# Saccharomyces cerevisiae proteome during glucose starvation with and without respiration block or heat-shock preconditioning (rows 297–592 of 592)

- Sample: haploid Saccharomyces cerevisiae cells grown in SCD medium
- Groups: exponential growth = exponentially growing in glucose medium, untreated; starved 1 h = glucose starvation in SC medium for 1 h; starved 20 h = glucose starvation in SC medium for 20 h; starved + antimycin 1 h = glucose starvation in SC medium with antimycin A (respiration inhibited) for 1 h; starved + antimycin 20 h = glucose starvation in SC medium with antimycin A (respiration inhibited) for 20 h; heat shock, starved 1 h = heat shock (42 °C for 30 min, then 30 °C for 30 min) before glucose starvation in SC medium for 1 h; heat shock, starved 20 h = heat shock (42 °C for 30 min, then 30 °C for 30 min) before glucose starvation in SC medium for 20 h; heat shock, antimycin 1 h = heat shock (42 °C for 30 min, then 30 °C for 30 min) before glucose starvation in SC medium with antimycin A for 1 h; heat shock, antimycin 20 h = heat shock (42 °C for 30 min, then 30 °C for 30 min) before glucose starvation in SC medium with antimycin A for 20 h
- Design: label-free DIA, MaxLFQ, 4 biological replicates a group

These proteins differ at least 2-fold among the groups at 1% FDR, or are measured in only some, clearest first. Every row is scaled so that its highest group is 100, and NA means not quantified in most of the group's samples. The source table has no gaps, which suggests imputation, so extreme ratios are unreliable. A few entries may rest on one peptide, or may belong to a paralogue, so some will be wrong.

symbol,name,exponential growth,starved 1 h,starved 20 h,starved + antimycin 1 h,starved + antimycin 20 h,"heat shock, starved 1 h","heat shock, starved 20 h","heat shock, antimycin 1 h","heat shock, antimycin 20 h"
YAP1,AP-1-like transcription factor YAP1,57,47,39,55,72,76,42,96,100
GLO4,"Hydroxyacylglutathione hydrolase, mitochondrial",42,37,51,35,37,62,100,36,40
PUP2,Proteasome subunit alpha type-5,47,35,37,30,40,100,91,40,57
INM1,Inositol monophosphatase 1,69,79,60,74,100,78,39,81,93
ISU1,"Iron sulfur cluster assembly protein 1, mitochondrial",55,45,95,42,36,46,100,25,32
GDA1,Guanosine-diphosphatase,83,86,72,100,74,57,40,61,68
ENO1,Enolase 1,59,39,39,32,45,100,81,53,72
LRE1,Laminarase-resistance protein LRE1,43,37,47,36,49,79,100,56,57
RAS2,Ras-like protein 2,50,45,63,43,47,70,100,61,53
PRD1,Saccharolysin,36,42,35,31,63,100,82,59,69
UTR2,Congo red hypersensitive protein 2,59,85,72,100,21,75,85,14,22
PRE8,Proteasome subunit alpha type-2,48,36,42,33,50,100,91,51,60
MBF1,Multiprotein-bridging factor 1,40,35,51,35,44,98,100,77,81
SOD2,"Superoxide dismutase [Mn], mitochondrial",41,37,41,29,41,100,95,52,76
IKS1,Probable serine/threonine-protein kinase IKS1,42,38,37,40,37,77,72,100,84
POL12,DNA polymerase alpha subunit B,83,97,77,98,100,61,45,69,74
LSP1,Sphingolipid long chain base-responsive protein LSP1,58,48,71,50,42,52,100,45,45
MNT3,"Alpha-1,3-mannosyltransferase MNT3",100,87,78,97,35,64,46,85,73
ECM4,Glutathione S-transferase omega-like 2,57,39,46,39,50,100,98,53,73
YHR202W,Uncharacterized protein YHR202W,36,43,38,33,43,81,100,41,41
SCW10,Probable family 17 glucosidase SCW10,56,40,35,42,28,100,86,50,52
DDR48,Stress protein DDR48,80,32,31,24,25,100,94,33,54
CAR2,Ornithine aminotransferase,51,49,50,38,49,100,74,56,50
DCR2,Phosphatase DCR2,87,92,65,100,65,68,36,81,70
MET17,Homocysteine/cysteine synthase,53,36,37,32,51,100,74,47,66
GPP2,Glycerol-1-phosphate phosphohydrolase 2,55,48,42,41,57,100,48,68,71
PIR1,,100,65,43,55,57,83,65,30,37
NRP1,Putative RNA-binding protein involved in heterochromatin assembly,100,81,69,89,82,68,43,68,69
MET22,"3'(2'),5'-bisphosphate nucleotidase",43,48,40,36,59,100,74,52,65
MET3,Sulfate adenylyltransferase,66,48,40,37,49,100,64,55,61
YKL091C,CRAL-TRIO domain-containing protein YKL091C,44,41,37,35,54,92,100,94,93
ACP1,"Acyl carrier protein, mitochondrial",41,31,35,27,60,86,100,39,45
BBC1,Myosin tail region-interacting protein MTI1,45,41,47,37,53,76,100,48,52
EIS1,,53,36,52,37,49,63,100,37,41
MSC3,Meiotic sister-chromatid recombination protein 3,57,48,55,54,52,57,100,46,49
WWM1,WW domain-containing protein WWM1,62,34,26,28,30,100,59,36,41
CTS1,Endochitinase,88,100,58,87,53,58,65,28,37
DPH6,Diphthine--ammonia ligase,84,97,62,100,80,61,43,93,78
YLF2,Obg-like ATPase homolog,88,97,88,85,100,32,74,91,89
FRD1,Fumarate reductase 1,43,48,43,36,61,100,83,54,65
DFR1,Dihydrofolate reductase,42,56,59,54,47,100,85,68,56
MHO1,MEMO1 family protein MHO1,38,40,54,37,42,61,100,51,50
PCL7,PHO85 cyclin-7,44,45,69,46,42,78,100,73,73
PNS1,Protein PNS1,54,56,60,48,50,71,100,53,55
HFD1,Fatty aldehyde dehydrogenase HFD1,46,56,75,52,42,60,100,66,60
GPA2,Guanine nucleotide-binding protein alpha-2 subunit,43,68,75,62,53,71,100,74,63
CAR1,Arginase,44,58,80,52,61,86,100,60,66
VHS3,Phosphopantothenoylcysteine decarboxylase subunit VHS3,42,39,58,40,46,61,100,52,44
YJR142W,Uncharacterized protein YJR142W,41,45,41,35,67,100,84,63,75
RCN2,Regulator of calcineurin 2,53,45,58,52,57,98,100,88,95
GDS1,Protein GDS1,97,63,42,86,100,38,86,49,51
GSH1,Glutamate--cysteine ligase,97,92,79,100,82,63,47,75,79
HSP150,,48,46,26,33,50,100,40,33,35
RPN14,26S proteasome regulatory subunit RPN14,52,61,50,43,77,100,78,77,84
GCV3,"Glycine cleavage system H protein, mitochondrial",58,34,39,36,47,91,100,45,60
MCD4,GPI ethanolamine phosphate transferase 1,34,48,43,53,55,86,66,100,96
YBL055C,Deoxyribonuclease Tat-D,51,54,54,41,51,100,73,67,64
NSA2,,100,78,77,85,96,60,49,70,66
PLB1,Lysophospholipase 1,47,41,45,38,40,77,100,41,45
MPD1,Protein disulfide-isomerase MPD1,51,51,54,56,50,83,87,100,89
RSM18,,100,80,98,82,84,60,66,46,48
ACO2,"Homocitrate dehydratase, mitochondrial",100,92,72,90,76,75,42,64,60
FCF1,rRNA-processing protein FCF1,100,94,77,99,76,76,46,78,73
SFA1,S-(hydroxymethyl)glutathione dehydrogenase,36,44,41,37,50,100,68,54,56
ISN1,IMP-specific 5'-nucleotidase 1,55,41,48,36,39,99,100,38,50
MIA40,Mitochondrial intermembrane space import and assembly protein 40,43,43,41,37,49,67,100,37,42
EHT1,Medium-chain fatty acid ethyl ester synthase/esterase 2,82,88,85,100,78,59,43,66,71
HIS1,ATP phosphoribosyltransferase,36,41,42,29,54,100,80,46,55
MDG1,,57,41,58,41,55,69,100,45,51
ZTA1,Probable quinone oxidoreductase,48,43,74,39,41,64,100,52,55
BDH1,"(R,R)-butanediol dehydrogenase",60,46,78,47,36,82,100,58,67
HEM13,Oxygen-dependent coproporphyrinogen-III oxidase,54,52,43,44,47,100,57,62,61
ADE17,Bifunctional purine biosynthesis protein ADE17,66,54,52,51,44,94,84,89,100
YRO2,Protein YRO2,58,47,43,42,54,100,78,85,78
BUD20,Bud site selection protein 20,100,79,90,91,84,62,45,53,64
MSG5,Tyrosine-protein phosphatase MSG5,100,70,39,82,81,68,38,58,48
PUT2,"Delta-1-pyrroline-5-carboxylate dehydrogenase, mitochondrial",46,52,49,36,59,92,100,43,54
BAR1,Barrierpepsin,100,46,55,56,50,64,63,26,28
GCV2,"Glycine dehydrogenase (decarboxylating), mitochondrial",69,54,61,52,49,88,100,75,79
FTR1,Plasma membrane iron permease,59,95,57,91,100,81,36,74,68
HIS2,Histidinol-phosphatase,51,40,44,34,56,100,76,48,56
STE6,Alpha-factor-transporting ATPase,100,52,41,56,89,42,43,33,44
CPP1,Lipid-anchored plasma membrane protein CPP1,34,41,52,34,38,75,100,40,41
DNF2,Phospholipid-transporting ATPase DNF2,100,92,76,91,96,81,49,84,79
YJL068C,S-formylglutathione hydrolase,36,42,35,31,36,100,90,43,54
CRP1,,48,40,57,40,50,65,100,51,51
GRX7,Monothiol glutaredoxin-7,56,76,62,86,100,55,31,76,67
HST1,NAD-dependent protein deacetylase HST1,90,80,79,100,97,43,54,69,72
NNR2,ATP-dependent (S)-NAD(P)H-hydrate dehydratase,55,55,59,53,49,80,100,79,83
TRX2,Thioredoxin-2,36,30,36,35,26,73,100,31,57
CRZ1,Transcriptional regulator CRZ1,61,42,61,40,62,77,100,50,52
YGL242C,Ankyrin repeat-containing protein YGL242C,39,32,34,28,25,100,68,42,43
LSB1,LAS seventeen-binding protein 1,49,48,36,53,79,100,48,76,87
AIR1,Protein AIR1,100,82,77,92,86,60,47,53,60
NCE102,Non-classical export protein 2,35,62,90,41,36,100,95,69,55
MMF1,"Protein MMF1, mitochondrial",57,39,45,33,65,92,100,41,54
ACS2,Acetyl-coenzyme A synthetase 2,83,92,88,100,76,62,40,75,78
SKN1,Beta-glucan synthesis-associated protein SKN1,100,58,40,64,73,84,54,47,43
GLR1,Glutathione reductase,52,44,54,40,58,84,100,44,57
CWC25,Pre-mRNA-splicing factor CWC25,56,37,42,33,50,100,91,55,71
TPS1,"Alpha,alpha-trehalose-phosphate synthase [UDP-forming] 56 kDa subunit",42,55,53,46,45,82,66,89,100
LSC2,"Succinate--CoA ligase [ADP-forming] subunit beta, mitochondrial",53,54,65,48,52,82,100,58,56
GUT2,"Glycerol-3-phosphate dehydrogenase, mitochondrial",44,57,93,47,43,47,100,47,48
YDL086W,Putative carboxymethylenebutenolidase,50,49,45,35,47,100,82,50,67
SEC9,Protein transport protein SEC9,58,37,40,37,52,100,88,46,48
YGR130C,Uncharacterized protein YGR130C,49,40,53,40,47,75,100,46,50
GLC8,Protein GLC8,52,36,43,33,48,100,95,49,55
BRL1,Nucleus export protein BRL1,100,87,51,100,79,57,44,66,56
GLK1,Glucokinase-1,50,60,65,53,45,74,98,100,89
YNK1,Nucleoside diphosphate kinase,54,47,48,43,58,100,85,52,59
AXL2,Axial budding pattern protein 2,95,95,62,91,100,77,40,58,62
CRH1,Congo red hypersensitive protein 1,59,54,38,46,44,94,100,31,42
MRS6,Rab proteins geranylgeranyltransferase component A,90,96,85,100,77,59,49,77,73
MXR1,Peptide methionine sulfoxide reductase,66,61,57,53,49,99,100,77,70
TRR2,"Thioredoxin reductase 2, mitochondrial",49,42,52,39,62,74,100,42,60
AIM3,,50,44,53,41,52,80,100,47,55
TPO1,Polyamine transporter 1,59,42,50,56,95,66,100,52,74
DAL3,Ureidoglycolate lyase,35,48,37,34,69,100,70,48,60
ARO10,Transaminated amino acid decarboxylase,48,100,86,88,80,47,46,59,60
HRI1,,52,41,44,38,52,100,80,46,67
SML1,Ribonucleotide reductase inhibitor protein SML1,100,38,45,35,32,74,79,41,42
TOS7,Uncharacterized membrane protein TOS7,91,74,55,79,100,77,42,56,64
GRX5,"Monothiol glutaredoxin-5, mitochondrial",88,78,75,100,100,76,40,77,63
NGR1,Negative growth regulatory protein NGR1,46,51,71,57,51,46,100,53,51
FAS1,Fatty acid synthase subunit beta,75,98,88,100,79,53,43,67,63
MRP13,Small ribosomal subunit protein mS27,95,87,100,100,70,45,63,65,67
PEP4,Saccharopepsin,46,43,54,49,37,56,100,48,55
APE2,"Aminopeptidase 2, mitochondrial",50,57,59,48,67,98,100,61,69
YDR286C,Glutaredoxin-like protein YDR286C,100,76,67,100,73,34,39,73,70
ELP3,Elongator complex protein 3,100,90,72,97,71,69,50,82,94
DLD2,D-2-hydroxyglutarate--pyruvate transhydrogenase DLD2,57,51,53,41,66,100,96,50,65
ZWF1,Glucose-6-phosphate 1-dehydrogenase,48,53,53,46,64,100,90,60,73
GSC2,"1,3-beta-glucan synthase component GSC2",52,74,53,69,76,73,49,89,100
YGR126W,Uncharacterized protein YGR126W,38,44,39,34,53,100,93,49,40
YOL098C,Uncharacterized protein YOL098C,46,58,47,42,66,100,76,59,66
PRO2,Gamma-glutamyl phosphate reductase,68,55,51,51,40,100,55,51,57
APE4,Aspartyl aminopeptidase 4,47,57,56,45,74,100,99,67,70
PRE3,Proteasome subunit beta type-1,33,43,38,34,62,100,84,57,85
PHA2,Probable prephenate dehydratase,39,57,47,38,52,100,50,57,61
ALY2,Arrestin-related trafficking adapter 3,90,86,68,90,100,87,44,98,94
BOL1,BolA-like protein 1,100,70,56,89,97,90,39,65,69
EDE1,EH domain-containing and endocytosis protein 1,54,41,48,41,62,83,100,49,54
PHO13,4-nitrophenylphosphatase,42,53,34,35,62,100,42,65,72
ERG13,Hydroxymethylglutaryl-CoA synthase,57,66,55,50,48,100,59,57,49
SNL1,HSP70 co-chaperone SNL1,90,90,100,94,91,56,49,59,46
MGL2,Monoacylglycerol lipase,77,81,75,95,68,78,36,99,100
REE1,Regulation of enolase protein 1,53,52,47,38,57,100,71,56,71
MSO1,Protein MSO1,47,53,53,55,47,90,100,75,61
GAS3,"Probable 1,3-beta-glucanosyltransferase GAS3",74,64,56,62,61,88,100,33,46
REP1,Partitioning protein REP1,43,58,49,51,46,71,65,90,100
YLR126C,Putative glutamine amidotransferase YLR126C,62,81,77,88,67,68,38,100,85
AGP1,,78,93,83,94,100,63,48,78,73
GDH1,NADP-specific glutamate dehydrogenase 1,64,47,41,39,59,100,35,42,61
SCW4,Probable family 17 glucosidase SCW4,84,65,44,67,40,100,99,38,43
YML119W,Uncharacterized protein YML119W,100,89,78,93,76,42,37,44,56
FKH1,Fork head protein homolog 1,100,83,75,90,91,80,48,77,79
YHL008C,Uncharacterized transporter YHL008C,44,48,60,53,62,69,100,47,45
RBL2,Tubulin-specific chaperone A,59,41,48,42,59,99,100,43,65
MVD1,Diphosphomevalonate decarboxylase,48,48,43,36,66,100,78,53,69
ARG8,"Acetylornithine aminotransferase, mitochondrial",55,53,47,41,55,100,74,54,57
ADE13,Adenylosuccinate lyase,57,57,48,39,72,100,85,58,76
PRM5,,73,68,44,84,100,58,49,67,66
GPM3,Phosphoglycerate mutase 3,79,100,44,91,60,84,41,100,58
OPI1,Transcriptional repressor OPI1,89,92,73,100,85,73,48,67,70
SPT2,Protein SPT2,67,55,66,55,48,81,100,77,89
MPM1,,42,43,61,47,48,77,100,63,60
ENT2,Epsin-2,52,53,54,47,62,76,100,60,66
YPS1,Aspartic proteinase 3,45,40,44,47,45,97,100,70,70
YER034W,Uncharacterized protein YER034W,64,39,47,37,61,100,86,56,67
AHA1,Hsp90 co-chaperone AHA1,48,70,59,64,64,75,78,100,94
ECM29,Proteasome component ECM29,49,57,52,56,54,75,65,100,100
TSC10,3-ketodihydrosphingosine reductase TSC10,62,100,73,83,80,58,39,63,57
YNR065C,Uncharacterized membrane glycoprotein YNR065C,61,100,66,90,77,64,48,83,75
POL30,Proliferating cell nuclear antigen,38,55,41,35,57,100,71,53,60
YPR1,Aldehyde reductase YPR1,41,57,43,40,64,100,79,57,67
TPM2,Tropomyosin-2,65,43,49,41,62,100,100,46,62
RDH54,,79,97,80,100,86,57,47,80,71
KRE2,Glycolipid 2-alpha-mannosyltransferase,78,98,71,100,85,72,48,86,80
TES1,Peroxisomal acyl-coenzyme A thioester hydrolase 1,49,57,100,59,47,49,95,57,57
OCH1,"Initiation-specific alpha-1,6-mannosyltransferase",89,86,68,100,71,58,41,85,73
ASH1,Transcriptional regulatory protein ASH1,100,68,59,80,95,44,48,39,41
YSA1,ADP-ribose pyrophosphatase,61,49,54,45,57,100,100,50,61
PSK2,Serine/threonine-protein kinase PSK2,69,69,57,71,70,73,49,91,100
IES3,Ino eighty subunit 3,58,34,46,35,53,88,100,50,48
YOL057W,Probable dipeptidyl peptidase 3,49,60,46,45,68,100,87,67,80
YOR020W-A,Uncharacterized protein YOR020W-A,53,45,65,46,61,79,100,56,44
TPM1,Tropomyosin-1,61,40,45,37,58,100,91,46,58
ECM15,UPF0045 protein ECM15,48,34,59,41,49,97,100,53,48
TGL5,Triacylglycerol lipase 5,60,58,41,55,57,72,59,88,100
PDX3,Pyridoxamine 5'-phosphate oxidase,66,50,55,43,54,100,70,51,65
RPO41,"DNA-directed RNA polymerase, mitochondrial",96,82,64,100,94,51,42,76,89
HSF1,Heat shock transcription factor,61,46,47,47,63,97,100,73,76
ZPS1,Protein ZPS1,48,94,100,82,83,64,94,33,43
MAE1,"NAD-dependent malic enzyme, mitochondrial",100,80,91,91,77,65,50,78,82
INH1,"F(1)-ATPase inhibitor IF(1), mitochondrial",57,39,53,38,53,79,100,44,51
PMT3,Dolichyl-phosphate-mannose--protein mannosyltransferase 3,49,72,61,78,78,86,71,100,87
GRX2,Glutaredoxin-2,57,54,64,54,50,88,100,73,80
PHO90,Low-affinity phosphate transporter PHO90,100,87,67,97,81,50,38,60,63
YDR476C,Uncharacterized protein YDR476C,38,57,56,43,54,78,60,100,87
YLR361C-A,Uncharacterized protein YLR361C-A,47,47,58,53,45,76,100,62,47
SMT3,Ubiquitin-like protein SMT3,68,45,45,40,55,100,96,31,50
LAP2,Leucine aminopeptidase 2,52,57,57,48,68,100,100,57,68
RTT101,Cullin-8,83,100,82,98,83,65,49,77,80
CLC1,Clathrin light chain,62,42,49,44,64,100,99,49,62
AAT2,"Aspartate aminotransferase, cytoplasmic",56,56,58,44,67,100,90,56,70
IGO1,mRNA stability protein IGO1,51,40,55,37,50,81,100,47,59
PEX19,,55,44,55,47,64,89,100,51,49
PMI40,Mannose-6-phosphate isomerase,58,45,49,43,55,100,89,47,60
ACF4,Assembly-complementing factor 4,82,72,44,65,100,90,57,71,76
BGL2,"Glucan 1,3-beta-glucosidase",60,61,53,58,55,98,100,37,55
YER010C,4-hydroxy-4-methyl-2-oxoglutarate aldolase,48,58,53,42,51,100,87,53,61
NIF3,NGG1-interacting factor 3,52,63,58,48,68,100,80,64,69
SHP1,UBX domain-containing protein 1,56,44,51,45,58,100,93,55,65
PIB1,E3 ubiquitin-protein ligase PIB1,58,53,58,57,43,100,67,80,67
FIP1,Pre-mRNA polyadenylation factor FIP1,64,44,54,45,60,91,100,50,59
RMT2,Protein arginine N-methyltransferase 2,100,76,54,75,86,77,48,81,88
APE3,Aminopeptidase Y,65,55,63,51,61,95,100,42,57
PUP1,Proteasome subunit beta type-2,50,51,39,41,61,100,66,55,61
CRG1,Probable S-adenosylmethionine-dependent methyltransferase CRG1,45,82,73,71,62,83,92,100,97
NHP6B,Non-histone chromosomal protein 6B,61,47,67,47,60,90,100,45,54
YOR238W,Uncharacterized protein YOR238W,50,54,47,39,42,100,51,71,49
SWI5,Transcriptional factor SWI5,100,70,54,82,88,84,42,79,64
IAH1,Isoamyl acetate-hydrolyzing esterase,62,50,50,47,43,100,72,70,57
KTR1,"Alpha-1,2 mannosyltransferase KTR1",67,81,57,76,100,73,43,81,91
CAF16,CCR4-associated factor 16,48,71,59,54,82,100,64,65,76
HFA1,,72,100,84,97,70,42,51,68,72
THR4,Threonine synthase,71,49,51,45,55,100,75,49,57
HSU1,Homocysteine/cysteine synthase,79,82,67,86,78,100,41,88,94
MDH1,"Malate dehydrogenase, mitochondrial",55,51,65,49,61,81,100,51,50
SLU7,Pre-mRNA-splicing factor SLU7,70,49,54,47,60,89,100,62,60
HUB1,Ubiquitin-like modifier HUB1,62,43,46,36,46,100,81,40,53
GNA1,Glucosamine 6-phosphate N-acetyltransferase,47,66,63,45,75,100,83,59,67
DLD3,D-2-hydroxyglutarate--pyruvate transhydrogenase DLD3,69,74,66,63,68,100,46,59,63
THO1,Protein THO1,65,42,56,40,59,99,100,53,64
YLR257W,Uncharacterized protein YLR257W,51,44,47,44,59,100,87,64,71
YEF3,Elongation factor 3A,91,89,92,100,61,60,49,71,68
MRPS12,Small ribosomal subunit protein uS12m,83,88,100,93,57,61,56,43,45
SEG1,Eisosome protein SEG1,58,52,66,49,64,73,100,59,62
CMK1,Calcium/calmodulin-dependent protein kinase I,46,62,59,55,73,70,100,65,61
HMF1,Protein HMF1,65,49,57,40,69,100,89,54,64
PRP31,Pre-mRNA-processing factor 31,59,81,100,83,69,38,99,93,47
PIL1,Sphingolipid long chain base-responsive protein PIL1,63,54,81,55,40,62,100,45,49
ATP19,"ATP synthase subunit K, mitochondrial",100,72,89,82,93,73,100,42,48
FYV8,Protein FYV8,54,47,50,43,63,92,100,56,63
YMR31,"Alpha-ketoglutarate dehydrogenase subunit 4, mitochondrial",73,79,100,90,66,67,92,58,49
RFS1,Protein RFS1,49,54,53,49,63,100,86,77,88
YML079W,Uncharacterized protein YML079W,76,44,53,39,70,100,90,43,58
EUG1,Protein disulfide-isomerase EUG1,43,65,60,67,66,66,83,100,94
HEM2,Delta-aminolevulinic acid dehydratase,50,55,51,42,55,100,72,41,60
PRO3,Pyrroline-5-carboxylate reductase,38,68,55,50,81,100,76,51,60
SLK19,Kinetochore protein SLK19,66,48,50,45,72,100,91,63,71
CWH41,Mannosyl-oligosaccharide glucosidase,50,60,48,45,71,100,75,55,69
TCM62,,80,77,97,100,76,44,63,75,71
YHI9,Uncharacterized isomerase YHI9,50,48,47,39,63,100,73,52,57
YFR016C,Uncharacterized protein YFR016C,64,49,49,47,68,100,92,57,64
DIA4,"Serine--tRNA ligase, mitochondrial",71,79,100,85,62,63,72,65,45
PPM2,tRNA wybutosine-synthesizing protein 4,77,100,74,96,83,63,45,88,93
LIP1,,68,84,90,100,51,47,60,49,52
COQ5,"2-methoxy-6-polyprenyl-1,4-benzoquinol methylase, mitochondrial",71,100,80,99,92,53,41,71,64
SGT2,Small glutamine-rich tetratricopeptide repeat-containing protein 2,72,47,52,48,69,100,95,55,63
HEM12,Uroporphyrinogen decarboxylase,69,60,57,53,68,100,86,45,58
GSH2,Glutathione synthetase GSH2,49,61,49,45,83,100,81,60,71
GIS1,Transcriptional activator/repressor GIS1,58,48,70,54,57,72,100,65,71
SCD6,Protein SCD6,69,52,61,48,67,95,100,58,73
SSP120,Protein SSP120,58,54,53,56,55,90,100,45,69
SST2,Protein SST2,100,87,48,78,87,93,100,70,61
MDE1,,91,82,77,92,46,100,74,76,54
YBR242W,5'-deoxynucleotidase YBR242W,89,98,73,100,100,67,42,76,77
AAP1,Alanine/arginine aminopeptidase,48,60,48,44,78,100,80,57,68
DUG1,Cys-Gly metallodipeptidase DUG1,64,51,67,47,72,93,100,44,57
QNS1,Glutamine-dependent NAD(+) synthetase,43,64,47,43,61,100,65,61,65
NAS6,Probable 26S proteasome regulatory subunit p28,52,65,50,49,69,100,71,78,75
HXT1,Low-affinity glucose transporter HXT1,68,86,100,98,85,68,53,47,54
REX2,"Oligoribonuclease, mitochondrial",66,57,63,47,54,100,93,48,74
TOA1,Transcription initiation factor IIA large subunit,63,49,52,53,61,96,100,50,59
SYN8,Syntaxin-8,62,59,50,63,71,100,78,76,77
MAG2,E3 ubiquitin-protein ligase MAG2,81,95,77,100,64,69,43,90,76
MED4,Mediator of RNA polymerase II transcription subunit 4,77,49,55,51,69,100,88,60,72
GPB2,Guanine nucleotide-binding protein subunit beta 2,83,100,81,97,89,74,49,99,92
SCO1,"Protein SCO1, mitochondrial",83,94,99,100,52,50,65,84,46
IPP1,Inorganic pyrophosphatase,66,55,58,49,76,100,90,48,65
HOM6,Homoserine dehydrogenase,58,53,54,46,65,100,79,46,64
CBF1,Centromere-binding protein 1,63,53,66,55,77,82,100,49,63
PAN6,Pantoate--beta-alanine ligase,48,63,47,48,64,100,76,65,66
DEF1,,60,52,62,50,69,85,100,56,60
YNR040W,Uncharacterized protein YNR040W,75,98,90,100,78,47,45,69,64
VHS2,Protein VHS2,60,48,46,51,59,100,62,64,71
MPT5,Suppressor protein MPT5,100,89,65,91,73,91,49,94,73
CTK2,CTD kinase subunit beta,78,90,82,96,81,48,61,100,98
NSP1,Nucleoporin NSP1,75,49,52,50,74,98,100,59,65
RKI1,,71,62,61,47,74,100,89,56,76
URA3,Orotidine 5'-phosphate decarboxylase,65,64,52,49,65,100,63,58,59
CDC19,Pyruvate kinase 1,61,59,61,50,56,100,80,49,60
SHB17,"Sedoheptulose 1,7-bisphosphatase",67,53,56,46,69,100,96,54,64
YKL023W,Uncharacterized protein YKL023W,84,53,69,48,74,100,72,69,98
AAD16,Putative aryl-alcohol dehydrogenase AAD16,49,81,63,69,65,72,75,88,100